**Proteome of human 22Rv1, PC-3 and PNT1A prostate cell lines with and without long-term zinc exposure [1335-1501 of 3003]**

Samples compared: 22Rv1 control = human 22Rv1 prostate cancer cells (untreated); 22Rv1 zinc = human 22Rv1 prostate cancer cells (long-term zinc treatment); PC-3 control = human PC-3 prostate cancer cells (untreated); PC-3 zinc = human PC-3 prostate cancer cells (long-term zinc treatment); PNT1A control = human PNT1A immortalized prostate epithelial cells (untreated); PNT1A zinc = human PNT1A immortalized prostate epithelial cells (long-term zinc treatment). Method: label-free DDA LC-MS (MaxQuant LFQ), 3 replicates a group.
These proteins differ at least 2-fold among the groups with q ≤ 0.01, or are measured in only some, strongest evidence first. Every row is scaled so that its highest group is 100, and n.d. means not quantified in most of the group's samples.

| gene name | name | 22Rv1 control | 22Rv1 zinc | PC-3 control | PC-3 zinc | PNT1A control | PNT1A zinc |
| --- | --- | --- | --- | --- | --- | --- | --- |
| ATP5PB | ATP synthase peripheral stalk subunit b, mitochondrial | 100 | 99 | 55 | 61 | 38 | 42 |
| RIGI | Antiviral innate immune response receptor RIG-I | 8 | n.d. | 11 | 100 | 41 | 71 |
| ATP9A | Probable phospholipid-transporting ATPase IIA | 62 | 100 | 68 | 59 | 21 | 27 |
| CHORDC1 | Cysteine and histidine-rich domain-containing protein 1 | 35 | 37 | 100 | 84 | 40 | 70 |
| OSBPL8 | Oxysterol-binding protein-related protein 8 | 100 | 99 | 37 | 35 | 45 | 33 |
| LTV1 | Protein LTV1 homolog | 30 | 35 | 54 | 100 | 17 | 29 |
| UBR1 | E3 ubiquitin-protein ligase UBR1 | 51 | 58 | 100 | 18 | 96 | 93 |
| VPS13C | Intermembrane lipid transfer protein VPS13C | 88 | 100 | 67 | 24 | 86 | 83 |
| OCLN | Occludin | 24 | 100 | n.d. | 59 | n.d. | n.d. |
| SELENOI | Ethanolaminephosphotransferase 1 | 80 | 100 | 38 | 63 | 23 | 44 |
| CCNY | Cyclin-Y | 43 | 49 | 100 | 87 | 26 | 37 |
| VGF | Neurosecretory protein VGF | 27 | 100 | n.d. | n.d. | n.d. | n.d. |
| RNF31 | E3 ubiquitin-protein ligase RNF31 | 25 | 21 | 100 | 70 | 32 | 55 |
| PTK2 | Focal adhesion kinase 1 | 39 | 39 | 100 | 68 | 41 | 31 |
| SPATS2L | SPATS2-like protein | 27 | 34 | 84 | 100 | 20 | 34 |
| DIAPH3 | Protein diaphanous homolog 3 | 14 | 13 | n.d. | 50 | 100 | 58 |
| ILKAP | Integrin-linked kinase-associated serine/threonine phosphatase 2C | 45 | 36 | 30 | 34 | 100 | 96 |
| HSPA4 | Heat shock 70 kDa protein 4 | 41 | 43 | 53 | 56 | 72 | 100 |
| FOCAD | Focadhesin | 51 | 61 | 100 | 71 | 27 | 34 |
| NEDD4 | E3 ubiquitin-protein ligase NEDD4 | 24 | 37 | 45 | 19 | 95 | 100 |
| FEN1 | Flap endonuclease 1 | 51 | 43 | 42 | 35 | 100 | 91 |
| TOR1A | Torsin-1A | 50 | 48 | 35 | 32 | 100 | 99 |
| PAF1 | RNA polymerase II-associated factor 1 homolog | 100 | 80 | 34 | 41 | 75 | 67 |
| WDR12 | Ribosome biogenesis protein WDR12 | 60 | 78 | 100 | 82 | 31 | 43 |
| RABL6 | Rab-like protein 6 | 27 | 44 | 47 | 54 | 100 | 70 |
| UCHL3 | Ubiquitin carboxyl-terminal hydrolase isozyme L3 | 77 | 84 | 82 | 100 | 41 | 47 |
| CMBL | Carboxymethylenebutenolidase homolog | 56 | 61 | 100 | 59 | 61 | 19 |
| ENO1 | Alpha-enolase | 39 | 35 | 100 | 61 | 40 | 54 |
| ABCB10 | ATP-binding cassette sub-family B member 10, mitochondrial | 74 | 100 | 38 | 19 | 23 | 32 |
| RASA1 | Ras GTPase-activating protein 1 | 26 | 28 | 96 | 100 | 44 | 59 |
| NEMF | Ribosome quality control complex subunit NEMF | 50 | 35 | 66 | 100 | 50 | 52 |
| RPS4Y1 | Small ribosomal subunit protein eS4, Y isoform 1 | 100 | 97 | n.d. | n.d. | 24 | 23 |
| PPIC | Peptidyl-prolyl cis-trans isomerase C | 27 | 50 | 27 | 34 | 47 | 100 |
| ATP13A1 | Endoplasmic reticulum transmembrane helix translocase | 85 | 94 | 100 | 68 | 37 | 37 |
| F11R | Junctional adhesion molecule A | 51 | 100 | 45 | 70 | 34 | 21 |
| ARFIP2 | Arfaptin-2 | 100 | 71 | 62 | 41 | 22 | 24 |
| RABGEF1 | Rab5 GDP/GTP exchange factor | 30 | 31 | 18 | 47 | 75 | 100 |
| GALNT6 | Polypeptide N-acetylgalactosaminyltransferase 6 | n.d. | n.d. | 33 | 100 | n.d. | 17 |
| QSOX1 | Sulfhydryl oxidase 1 | 16 | 100 | 71 | 55 | n.d. | 26 |
| USP4 | Ubiquitin carboxyl-terminal hydrolase 4 | 48 | 43 | 95 | 100 | 29 | 39 |
| HARS2 | Histidine--tRNA ligase, mitochondrial | 54 | 43 | 47 | 32 | 78 | 100 |
| LYPLA1 | Acyl-protein thioesterase 1 | 97 | 100 | 31 | 28 | 40 | 44 |
| BZW1 | eIF5-mimic protein 2 | 41 | 35 | 100 | 67 | 39 | 55 |
| ANXA8L1 | Annexin A8-like protein 1 | 19 | 13 | 15 | 21 | 42 | 100 |
| PLPBP | Pyridoxal phosphate homeostasis protein | 73 | 91 | 59 | 39 | 100 | 97 |
| CXADR | Coxsackievirus and adenovirus receptor | 33 | 100 | n.d. | n.d. | 15 | n.d. |
| PUM3 | Pumilio homolog 3 | 70 | 100 | 66 | 78 | 30 | 45 |
| OPTN | Optineurin | n.d. | n.d. | 26 | 46 | 100 | 73 |
| IER3IP1 | Immediate early response 3-interacting protein 1 | 36 | 33 | 64 | 100 | 52 | 55 |
| DDX18 | ATP-dependent RNA helicase DDX18 | 38 | 49 | 69 | 73 | 100 | 76 |
| IPO9 | Importin-9 | 69 | 60 | 44 | 38 | 75 | 100 |
| DDAH2 | Putative hydrolase DDAH2 | 93 | 100 | 73 | 65 | 45 | 36 |
| BZW2 | eIF5-mimic protein 1 | 96 | 95 | 86 | 100 | 37 | 45 |
| FLYWCH2 | FLYWCH family member 2 | 100 | 83 | 59 | 17 | 65 | 80 |
| RHOG | Rho-related GTP-binding protein RhoG | 30 | 44 | 100 | 95 | 36 | 50 |
| DNAAF5 | Dynein axonemal assembly factor 5 | 33 | 30 | 74 | 89 | 73 | 100 |
| SHMT2 | Serine hydroxymethyltransferase, mitochondrial | 100 | 93 | 68 | 51 | 48 | 39 |
| SGPP1 | Sphingosine-1-phosphate phosphatase 1 | 31 | 30 | 83 | 100 | 62 | 42 |
| CENPF | Centromere protein F | 16 | 32 | n.d. | 20 | 100 | 91 |
| SMS | Spermine synthase | 33 | 32 | 72 | 63 | 52 | 100 |
| MYO18A | Unconventional myosin-XVIIIa | 57 | 61 | 14 | 54 | 70 | 100 |
| ATP5ME | ATP synthase F(0) complex subunit e, mitochondrial | 79 | 100 | 55 | 54 | 38 | 38 |
| BCCIP | BRCA2 and CDKN1A-interacting protein | 100 | 97 | 88 | 76 | 37 | 51 |
| CCDC71L | Coiled-coil domain-containing protein 71L | n.d. | 18 | n.d. | 100 | 57 | 58 |
| VAMP8 | Vesicle-associated membrane protein 8 | 33 | 50 | 38 | 100 | 26 | 22 |
| PLXNB2 | Plexin-B2 | 54 | 79 | 34 | 38 | 100 | 71 |
| STX7 | Syntaxin-7 | 39 | 33 | 81 | 67 | 100 | 62 |
| RARS2 | Probable arginine--tRNA ligase, mitochondrial | 86 | 89 | 35 | 30 | 59 | 100 |
| BIRC6 | Dual E2 ubiquitin-conjugating enzyme/E3 ubiquitin-protein ligase BIRC6 | 20 | 19 | 61 | 71 | 86 | 100 |
| USP47 | Ubiquitin carboxyl-terminal hydrolase 47 | 72 | 65 | 100 | 87 | 26 | 29 |
| UPF1 | Regulator of nonsense transcripts 1 | 49 | 47 | 92 | 100 | 61 | 64 |
| GXYLT1 | Glucoside xylosyltransferase 1 | 64 | 89 | 25 | 31 | 100 | 62 |
| ELOA | Elongin-A | 100 | 78 | 24 | 25 | 29 | 48 |
| FABP4 | Fatty acid-binding protein, adipocyte | 14 | n.d. | 100 | 24 | n.d. | n.d. |
| RCC2 | Protein RCC2 | 100 | 73 | 46 | 39 | 60 | 37 |
| BLVRA | Biliverdin reductase A | 55 | 42 | 80 | 100 | 95 | 90 |
| NQO2 | Ribosyldihydronicotinamide dehydrogenase [quinone] | 100 | 93 | 24 | 23 | 21 | 25 |
| BAG3 | BAG family molecular chaperone regulator 3 | 37 | 25 | 100 | 58 | 50 | 49 |
| CDC73 | Parafibromin | 100 | 65 | 29 | 35 | 69 | 59 |
| MVK | Mevalonate kinase | 66 | 50 | 30 | 28 | 100 | 58 |
| ATPAF2 | ATP synthase mitochondrial F1 complex assembly factor 2 | 90 | 100 | 34 | 30 | 62 | 77 |
| DHRS7B | Dehydrogenase/reductase SDR family member 7B | 98 | 100 | 52 | 90 | 34 | 50 |
| ACO1 | Cytoplasmic aconitate hydratase | 41 | 55 | 63 | 48 | 98 | 100 |
| PPP1R12A | Protein phosphatase 1 regulatory subunit 12A | 39 | 37 | 67 | 74 | 100 | 78 |
| RFC2 | Replication factor C subunit 2 | 61 | 57 | 35 | 36 | 100 | 92 |
| CAB39 | Calcium-binding protein 39 | 50 | 61 | 100 | 92 | 38 | 47 |
| SLC30A7 | Zinc transporter 7 | 26 | 39 | 59 | 100 | 68 | 70 |
| IRF2BPL | Probable E3 ubiquitin-protein ligase IRF2BPL | 49 | 32 | 100 | 75 | 43 | 46 |
| RPS6KA5 | Ribosomal protein S6 kinase alpha-5 | 26 | 30 | 71 | 45 | 91 | 100 |
| WDR37 | WD repeat-containing protein 37 | 81 | 100 | 25 | 36 | 50 | 74 |
| EBP | 3-beta-hydroxysteroid-Delta(8),Delta(7)-isomerase | 100 | 96 | 55 | 34 | 54 | 48 |
| C11orf54 | Ester hydrolase C11orf54 | 100 | 79 | 70 | 53 | 24 | 17 |
| GLMN | Glomulin | 82 | 64 | 26 | 54 | 81 | 100 |
| TFAM | Transcription factor A, mitochondrial | 37 | 37 | 54 | 100 | 53 | 69 |
| ACADSB | Short/branched chain specific acyl-CoA dehydrogenase, mitochondrial | 89 | 100 | 51 | 43 | 29 | 39 |
| POLR3B | DNA-directed RNA polymerase III subunit RPC2 | 94 | 100 | 31 | 18 | 20 | n.d. |
| HTATSF1 | 17S U2 SnRNP complex component HTATSF1 | 36 | 40 | 57 | 28 | 96 | 100 |
| MAP7 | Ensconsin | 100 | 54 | 27 | 60 | 14 | n.d. |
| DDX24 | ATP-dependent RNA helicase DDX24 | 41 | 38 | 80 | 46 | 68 | 100 |
| EMC4 | ER membrane protein complex subunit 4 | 28 | 27 | 88 | 100 | 27 | 35 |
| CASP8 | Caspase-8 | n.d. | n.d. | 72 | 100 | 20 | n.d. |
| QTRT1 | Queuine tRNA-ribosyltransferase catalytic subunit 1 | 87 | 74 | 94 | 100 | 30 | 43 |
| YWHAH | 14-3-3 protein eta | 39 | 45 | 45 | 54 | 100 | 78 |
| H2AZ2/H2AZ1 | Histone H2A.V | 94 | 100 | 45 | 38 | 94 | 70 |
| POLE3 | DNA polymerase epsilon subunit 3 | 43 | 38 | 43 | 37 | 99 | 100 |
| CYP2S1 | Cytochrome P450 2S1 | 27 | 28 | 30 | 40 | 60 | 100 |
| TSFM | Elongation factor Ts, mitochondrial | 98 | 100 | 43 | 50 | 54 | 57 |
| EEF1G | Elongation factor 1-gamma | 41 | 43 | 90 | 100 | 64 | 70 |
| SUDS3 | Sin3 histone deacetylase corepressor complex component SDS3 | 100 | 61 | 39 | 28 | 64 | 50 |
| HEXA | Beta-hexosaminidase subunit alpha | 35 | 51 | 12 | n.d. | 90 | 100 |
| NSF | Vesicle-fusing ATPase | 40 | 42 | 100 | 56 | 66 | 68 |
| STK38 | Serine/threonine-protein kinase 38 | 28 | 36 | 70 | 66 | 100 | 75 |
| FMNL3 | Formin-like protein 3 | n.d. | n.d. | 100 | 25 | 23 | 48 |
| SUCLG1 | Succinate--CoA ligase [ADP/GDP-forming] subunit alpha, mitochondrial | 76 | 100 | 53 | 53 | 38 | 37 |
| METTL16 | RNA N(6)-adenosine-methyltransferase METTL16 | n.d. | 24 | 33 | 41 | 100 | 60 |
| RCN1 | Reticulocalbin-1 | 29 | 41 | 57 | 100 | 60 | 57 |
| SWAP70 | Switch-associated protein 70 | 23 | 18 | 100 | 52 | 46 | 70 |
| MBOAT7 | Membrane-bound acylglycerophosphatidylinositol O-acyltransferase MBOAT7 | 47 | 48 | 67 | 100 | 35 | 68 |
| NSUN2 | RNA cytosine C(5)-methyltransferase NSUN2 | 42 | 41 | 75 | 100 | 93 | 72 |
| UQCRFS1/UQCRFS1P1 | Cytochrome b-c1 complex subunit Rieske, mitochondrial | 87 | 100 | 35 | 45 | 47 | 49 |
| NECAP1 | Adaptin ear-binding coat-associated protein 1 | 100 | 81 | 32 | 27 | 67 | 41 |
| PGM2L1 | Glucose 1,6-bisphosphate synthase | n.d. | n.d. | 49 | 100 | n.d. | 24 |
| NRBP1 | Nuclear receptor-binding protein | 43 | 35 | 62 | 70 | 92 | 100 |
| LUC7L2 | Putative RNA-binding protein Luc7-like 2 | 100 | 96 | 33 | 63 | 52 | 46 |
| MAT2B | Methionine adenosyltransferase 2 subunit beta | 50 | 44 | 49 | 46 | 100 | 99 |
| YARS2 | Tyrosine--tRNA ligase, mitochondrial | 100 | 86 | 51 | 39 | 67 | 72 |
| NOP53 | Ribosome biogenesis protein NOP53 | 19 | 18 | 57 | 100 | 52 | 61 |
| TNFRSF21 | Tumor necrosis factor receptor superfamily member 21 | 31 | 100 | 31 | 29 | 29 | 29 |
| LRATD2 | Protein LRATD2 | 55 | 63 | 63 | 100 | 17 | n.d. |
| IGFBP2 | Insulin-like growth factor-binding protein 2 | 49 | 100 | 20 | 16 | 23 | 21 |
| EMC7 | Endoplasmic reticulum membrane protein complex subunit 7 | 32 | 32 | 100 | 84 | 52 | 62 |
| RAB27B | Ras-related protein Rab-27B | 25 | 25 | 100 | 95 | 50 | 47 |
| LSM14B | Protein LSM14 homolog B | 50 | 35 | 62 | 66 | 84 | 100 |
| HYOU1 | Hypoxia up-regulated protein 1 | 89 | 100 | 70 | 82 | 45 | 40 |
| QARS1 | Glutamine--tRNA ligase | 61 | 56 | 100 | 95 | 44 | 49 |
| TIMM21 | Mitochondrial import inner membrane translocase subunit Tim21 | 71 | 82 | 100 | 80 | 26 | 30 |
| PPP6R3 | Serine/threonine-protein phosphatase 6 regulatory subunit 3 | 28 | 40 | 73 | 58 | 98 | 100 |
| BRI3BP | BRI3-binding protein | 100 | 99 | 28 | 38 | 58 | 56 |
| NDUFAF2 | NADH dehydrogenase [ubiquinone] 1 alpha subcomplex assembly factor 2 | 73 | 99 | 73 | 100 | 30 | 74 |
| SEPTIN7 | Septin-7 | 44 | 43 | 65 | 60 | 100 | 93 |
| C8orf33 | UPF0488 protein C8orf33 | 77 | 84 | 100 | 80 | 53 | 27 |
| ETFB | Electron transfer flavoprotein subunit beta | 100 | 93 | 43 | 45 | 37 | 51 |
| GALNT2 | Polypeptide N-acetylgalactosaminyltransferase 2 | 29 | 40 | 82 | 100 | 70 | 67 |
| CKAP4 | Cytoskeleton-associated protein 4 | 58 | 44 | 92 | 100 | 66 | 52 |
| GOT2 | Aspartate aminotransferase, mitochondrial | 46 | 45 | 100 | 65 | 41 | 54 |
| TBX3 | T-box transcription factor TBX3 | 100 | 85 | 22 | n.d. | n.d. | n.d. |
| CCNB1 | G2/mitotic-specific cyclin-B1 | n.d. | n.d. | n.d. | 18 | 45 | 100 |
| CAPN1 | Calpain-1 catalytic subunit | 56 | 53 | 100 | 96 | 46 | 44 |
| CLASP1 | CLIP-associating protein 1 | 30 | 30 | 54 | 53 | 100 | 73 |
| CD82 | CD82 antigen | n.d. | n.d. | n.d. | 15 | 59 | 100 |
| ARHGAP17 | Rho GTPase-activating protein 17 | 34 | 39 | 32 | 24 | 93 | 100 |
| COQ7 | NADPH-dependent 3-demethoxyubiquinone 3-hydroxylase, mitochondrial | 88 | 100 | n.d. | n.d. | 26 | n.d. |
| CUL3 | Cullin-3 | 100 | 97 | 52 | 62 | 57 | 44 |
| ZYG11B | Protein zyg-11 homolog B | 29 | 39 | 38 | 52 | 100 | 58 |
| PACSIN2 | Protein kinase C and casein kinase substrate in neurons protein 2 | 43 | 37 | 43 | 46 | 91 | 100 |
| ABHD5 | 1-acylglycerol-3-phosphate O-acyltransferase ABHD5 | 100 | 43 | 29 | 28 | n.d. | n.d. |
| NACC1 | Nucleus accumbens-associated protein 1 | 29 | 26 | 36 | 26 | 100 | 72 |
| TCEAL3/TCEAL5/TCEAL6 | Transcription elongation factor A protein-like 3 | 45 | 31 | 62 | 61 | 72 | 100 |
| DNASE2 | Deoxyribonuclease-2-alpha | 34 | 100 | 17 | 29 | 39 | 36 |
| SBNO1 | Protein strawberry notch homolog 1 | 100 | 38 | 18 | 24 | 67 | 65 |
| ARL2 | ADP-ribosylation factor-like protein 2 | 82 | 92 | 90 | 37 | 64 | 100 |
| MGAT2 | Alpha-1,6-mannosyl-glycoprotein 2-beta-N-acetylglucosaminyltransferase | 32 | 100 | 43 | 49 | 55 | 46 |
| IARS2 | Isoleucine--tRNA ligase, mitochondrial | 98 | 100 | 82 | 71 | 43 | 50 |
| TOP2B | DNA topoisomerase 2-beta | 100 | 81 | 53 | 35 | 43 | 40 |
| NPTN | Neuroplastin | 32 | 50 | 63 | 62 | 100 | 45 |
| AIFM1 | Apoptosis-inducing factor 1, mitochondrial | 99 | 100 | 79 | 91 | 41 | 54 |
| ZFYVE16 | Zinc finger FYVE domain-containing protein 16 | 18 | 32 | 27 | 14 | 91 | 100 |